Polar metabolites across seven organs of adult zebrafish kept in antimicrobial-treated or control water (HILIC negative mode)

Adult zebrafish were kept either in autoclaved facility water or in the same water with a cocktail of penicillin, streptomycin, kanamycin, ampicillin and amphotericin B, meant to deplete the gut microbiota. Brain, eye, caudal fin, heart, intestine, liver and skeletal muscle were then dissected from each fish and extracted for polar metabolites. The study linked microbiota depletion to fatty liver: glucose is turned into sorbitol in the gut, and without bacteria to break that sorbitol down, it reaches the liver and boosts glucose metabolism there.

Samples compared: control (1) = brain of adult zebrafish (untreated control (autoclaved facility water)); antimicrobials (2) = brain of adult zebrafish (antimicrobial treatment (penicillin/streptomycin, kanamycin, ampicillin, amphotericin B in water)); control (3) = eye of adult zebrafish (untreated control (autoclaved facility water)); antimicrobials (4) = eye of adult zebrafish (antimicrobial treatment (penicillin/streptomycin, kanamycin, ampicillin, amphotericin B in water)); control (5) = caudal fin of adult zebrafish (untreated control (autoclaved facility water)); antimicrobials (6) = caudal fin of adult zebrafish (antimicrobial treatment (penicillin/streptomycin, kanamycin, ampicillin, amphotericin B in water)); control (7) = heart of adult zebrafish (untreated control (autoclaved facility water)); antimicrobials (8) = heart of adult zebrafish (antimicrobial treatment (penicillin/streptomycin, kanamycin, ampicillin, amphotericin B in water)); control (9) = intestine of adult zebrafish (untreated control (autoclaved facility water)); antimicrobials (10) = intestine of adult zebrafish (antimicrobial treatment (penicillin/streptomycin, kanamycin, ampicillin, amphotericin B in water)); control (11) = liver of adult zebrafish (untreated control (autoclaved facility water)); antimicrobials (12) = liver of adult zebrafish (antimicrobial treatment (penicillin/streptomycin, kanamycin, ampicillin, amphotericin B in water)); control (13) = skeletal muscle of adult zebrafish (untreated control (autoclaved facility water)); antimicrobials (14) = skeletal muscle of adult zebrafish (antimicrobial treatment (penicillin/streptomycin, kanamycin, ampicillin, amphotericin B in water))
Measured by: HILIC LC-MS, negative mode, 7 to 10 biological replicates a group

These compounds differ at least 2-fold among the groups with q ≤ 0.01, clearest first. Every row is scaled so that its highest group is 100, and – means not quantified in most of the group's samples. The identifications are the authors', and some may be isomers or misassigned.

compound	control (1)	antimicrobials (2)	control (3)	antimicrobials (4)	control (5)	antimicrobials (6)	control (7)	antimicrobials (8)	control (9)	antimicrobials (10)	control (11)	antimicrobials (12)	control (13)	antimicrobials (14)
N-Acetylaspartic acid	100	90	17	20	5	5	6	2	2	5	<1	<1	17	16
3-Sulfinoalanine	2	1	6	4	7	6	5	3	100	16	25	17	10	7
Ascorbic acid	26	18	<1	<1	100	84	<1	<1	28	26	<1	<1	<1	<1
Uric acid	2	2	8	7	100	69	2	1	6	3	5	5	13	11
Cysteic acid	2	2	9	9	8	11	35	100	62	57	37	36	5	10
N-Formylmethionine	3	5	2	9	2	12	7	12	4	100	2	23	3	13
N-Acetylglutamic acid	100	76	21	16	19	14	5	4	6	6	2	3	4	3
Itaconic acid	51	38	14	14	9	5	100	51	19	12	4	2	15	10
Sucrose	6	4	5	4	7	6	16	6	100	69	71	30	4	5
GMP	29	26	22	21	25	21	19	9	100	69	60	40	4	5
Xanthine	6	4	100	92	51	61	4	4	12	9	6	5	13	16
UMP	21	18	11	12	28	20	10	6	100	75	74	50	4	6
Maltose	5	4	6	4	7	7	16	8	100	62	61	27	6	6
3-Dehydroshikimic acid	9	4	23	17	88	100	10	5	18	12	17	14	38	36
2-Hydroxyglutaric acid	50	36	15	15	10	6	100	52	19	12	5	3	16	11
Thymine	4	5	16	17	100	36	17	13	56	80	6	4	25	22
N-Acetylmethionine	17	13	16	14	18	18	19	19	100	98	10	14	5	7
S-Adenosylhomocysteine	6	5	5	8	6	10	11	9	70	79	88	100	7	12
AMP	95	100	8	12	6	5	9	5	9	14	8	7	12	21
myo-Inositol	100	98	46	39	19	29	14	9	18	19	6	6	14	13
Histidine	6	6	14	13	12	10	42	31	12	13	11	14	100	84
Citramalic acid	50	36	15	15	11	7	100	51	20	13	5	3	17	12
3,4-Dihydroxybenzoic acid	11	6	24	19	90	100	13	7	22	15	17	14	35	37
UDP-N-acetylhexosamine	15	12	19	16	43	38	14	10	100	85	23	17	7	7
N-Formylglycine	69	61	45	38	77	100	24	7	63	66	40	43	30	35
CMP	34	25	15	16	36	29	16	9	100	81	59	25	8	11
N-Acetylphenylalanine	47	32	100	42	23	13	89	46	64	45	15	8	41	19
Ribose 5-phosphate	100	81	46	44	45	29	15	9	93	75	64	63	13	14
beta-Glycerophosphoric acid	26	25	21	16	11	9	13	9	58	73	46	100	58	78
Glycerol 3-phosphate	25	25	20	16	11	9	13	9	58	72	46	100	57	78
Valine	18	9	35	27	38	30	46	25	100	69	38	27	74	47
N-Acetylasparagine	100	78	39	53	12	9	67	40	25	28	17	30	12	12
N-Methylglutamic acid	10	9	11	11	24	25	35	31	43	54	65	100	33	37
Isoleucine	20	9	32	22	29	22	41	20	100	65	32	22	58	39
Anserine	20	11	34	28	22	12	100	58	85	5	16	5	48	33
Uridine	23	20	32	29	100	76	22	16	94	62	16	10	21	26
Norleucine	20	10	29	20	26	22	37	19	100	56	30	21	54	36
Nicotinamide	11	7	6	6	22	13	11	5	100	74	42	35	6	6
Leucine	21	11	29	20	26	22	35	18	100	53	29	21	54	35
2-Oxoglutaric acid	21	14	32	24	100	63	17	11	37	62	27	21	22	18
Asparagine	11	13	26	36	31	37	74	59	65	71	51	100	85	89
Succinic acid	63	43	49	41	20	11	29	20	100	86	74	21	38	34
Methylmalonic acid	63	43	48	40	19	11	29	17	100	85	74	20	39	33
Uracil	15	13	21	19	42	31	13	7	100	80	30	20	12	11
Triose phosphate	100	63	30	36	15	11	55	47	35	37	18	11	51	43
Alanine	80	65	28	30	15	14	44	29	49	34	17	13	98	100
Sarcosine	81	67	28	30	15	14	44	29	50	34	17	13	99	100
Xylose	28	100	38	14	15	19	13	10	54	30	83	60	4	4
Aspartic acid	15	14	21	26	86	100	82	89	76	79	47	37	40	47
2-Phosphoglyceric acid	100	62	20	19	16	12	47	21	53	51	31	16	50	53
3-Phosphoglyceric acid	100	62	20	19	16	12	47	22	53	51	31	16	50	53
Stachyose	8	4	5	6	12	9	29	13	19	19	100	73	11	16
Arginine	22	28	11	16	15	14	17	21	100	60	12	13	24	22
Gluconic acid	28	12	98	25	14	8	62	53	99	61	100	49	21	16
Phenylalanine	22	18	26	21	20	18	34	21	100	65	23	15	53	36
Methionine	20	18	27	23	25	19	32	20	100	66	25	15	60	41
2-Methylpropanal	47	14	100	29	56	18	51	19	70	26	46	17	61	17
Glucaric acid	48	33	33	31	100	65	22	11	89	63	30	33	74	83
Lactic acid	100	75	83	79	10	11	34	21	25	30	14	13	45	52
Raffinose	14	9	11	13	26	23	38	24	79	76	100	73	19	30
Glutathione	39	37	42	42	30	26	25	19	66	100	49	57	18	16
Proline	25	13	37	21	27	18	36	16	100	92	44	27	64	26
Dihydrouracil	100	97	51	64	37	35	19	13	96	80	22	18	16	25
Cellobiose	16	11	12	14	26	23	41	25	85	81	100	79	19	30
Melibiose	17	11	13	14	26	23	41	24	86	80	100	77	20	30
Glycine	68	44	34	34	21	22	30	19	58	64	37	48	100	86
Ornithine	22	26	10	15	13	11	16	19	100	65	10	13	25	20
N-Acetylneuraminic acid	31	19	34	38	33	37	21	14	100	65	19	12	28	31
Lysine	26	19	21	19	20	14	61	58	100	68	28	22	60	36
Tyrosine	15	25	35	51	25	31	28	38	92	100	28	39	55	62
Taurine	32	27	47	49	54	46	59	46	65	47	47	42	100	86
Fructose	15	12	23	11	30	22	29	15	100	63	54	29	44	30
N6-Isopentenyladenine	39	11	22	24	17	13	51	32	67	45	34	23	100	95
Homovanillic acid or Hydroxyphenyllactic acid	22	19	47	45	48	44	61	40	100	41	54	7	73	66
Allothreonine	48	42	33	38	33	34	35	24	84	100	32	58	78	84
Threonine	48	42	33	38	33	34	35	24	84	100	32	58	78	83
Glucose	25	19	21	14	24	21	28	12	100	64	55	30	37	29
2-Methoxyethanol	21	31	36	24	90	88	23	23	29	29	100	78	82	77
N-Acetylleucine	7	10	21	12	29	14	19	14	100	35	25	18	20	18
Malic acid	67	49	48	43	48	31	47	31	89	100	82	31	64	62
CDP-Ethanolamine	65	53	41	40	59	54	43	34	80	100	37	47	31	26
IMP	27	18	20	22	68	77	100	60	39	39	59	60	40	85
2-Hydroxy-4-(methylthio)butyric acid	41	19	100	50	63	35	52	20	61	51	36	14	58	29
Lumichrome	27	39	45	52	64	100	50	57	9	25	73	70	54	52
Hypotaurine	26	16	30	27	99	64	29	20	63	27	42	40	100	64
GABA	100	92	40	47	77	80	81	75	62	99	33	80	75	76
Aminoisobutyric acid	100	92	40	47	77	80	83	75	62	100	33	80	74	76
2-Aminoisobutyric acid	100	92	39	47	76	80	83	75	62	98	33	81	74	76
Erythritol	88	62	100	59	57	48	47	28	82	67	45	24	76	55
ADP	100	68	25	26	39	40	81	35	57	75	47	44	61	52
Pyroglutamic acid	32	34	72	70	88	100	33	28	40	63	26	41	42	49
Threitol	95	67	100	64	62	53	50	27	89	69	49	26	78	60
Pantothenic acid	37	29	31	20	28	22	100	58	50	39	21	16	56	36
Mannose 6-phosphate	37	28	22	23	26	21	32	25	28	27	100	67	40	38
Galactose 1-phosphate	36	28	21	23	26	20	32	26	28	27	100	67	40	37
Phosphoenolpyruvic acid	54	39	33	25	34	29	75	48	97	69	76	61	82	100
Hexose phosphate	38	29	22	24	28	24	33	26	36	34	100	68	40	37
Sorbitol	63	29	100	34	51	44	45	31	73	59	23	22	74	56
Galactitol	63	29	100	34	51	44	45	31	73	59	23	22	74	56
2-Hydroxybutyric acid	42	28	100	85	62	44	65	33	66	54	47	37	66	50
Oxalic acid	71	76	92	100	62	65	60	69	59	67	71	75	35	39
Mevalonic acid	40	52	60	46	36	27	49	38	85	100	35	37	34	31
3-Hydroxybenzoic acid	59	56	31	38	44	50	52	40	100	77	48	45	44	49
Methylglyoxal	76	53	62	58	35	32	100	66	52	45	35	37	50	51
Acrylic acid	73	51	59	55	32	29	100	66	52	43	33	34	47	48
3-Hydroxybenzaldehyde	72	98	73	68	53	53	100	76	55	62	59	52	45	50
4-Hydroxybenzaldehyde	72	98	73	68	54	53	100	77	55	62	59	52	46	50
Benzoic acid	70	98	71	66	54	52	100	79	56	61	56	50	45	51
3-Methoxy-4-hydroxyphenylglycol	55	60	60	75	66	57	70	100	45	55	76	72	64	71
Azelaic acid	35	50	53	43	48	35	63	95	44	56	79	100	54	69

N-acetylaspartate, a classic neuronal metabolite, peaks in brain, and histidine, which is abundant in fish muscle, peaks in skeletal muscle. Dietary disaccharides such as sucrose and maltose are highest in intestine. The caudal fin samples were cut with some attached muscle.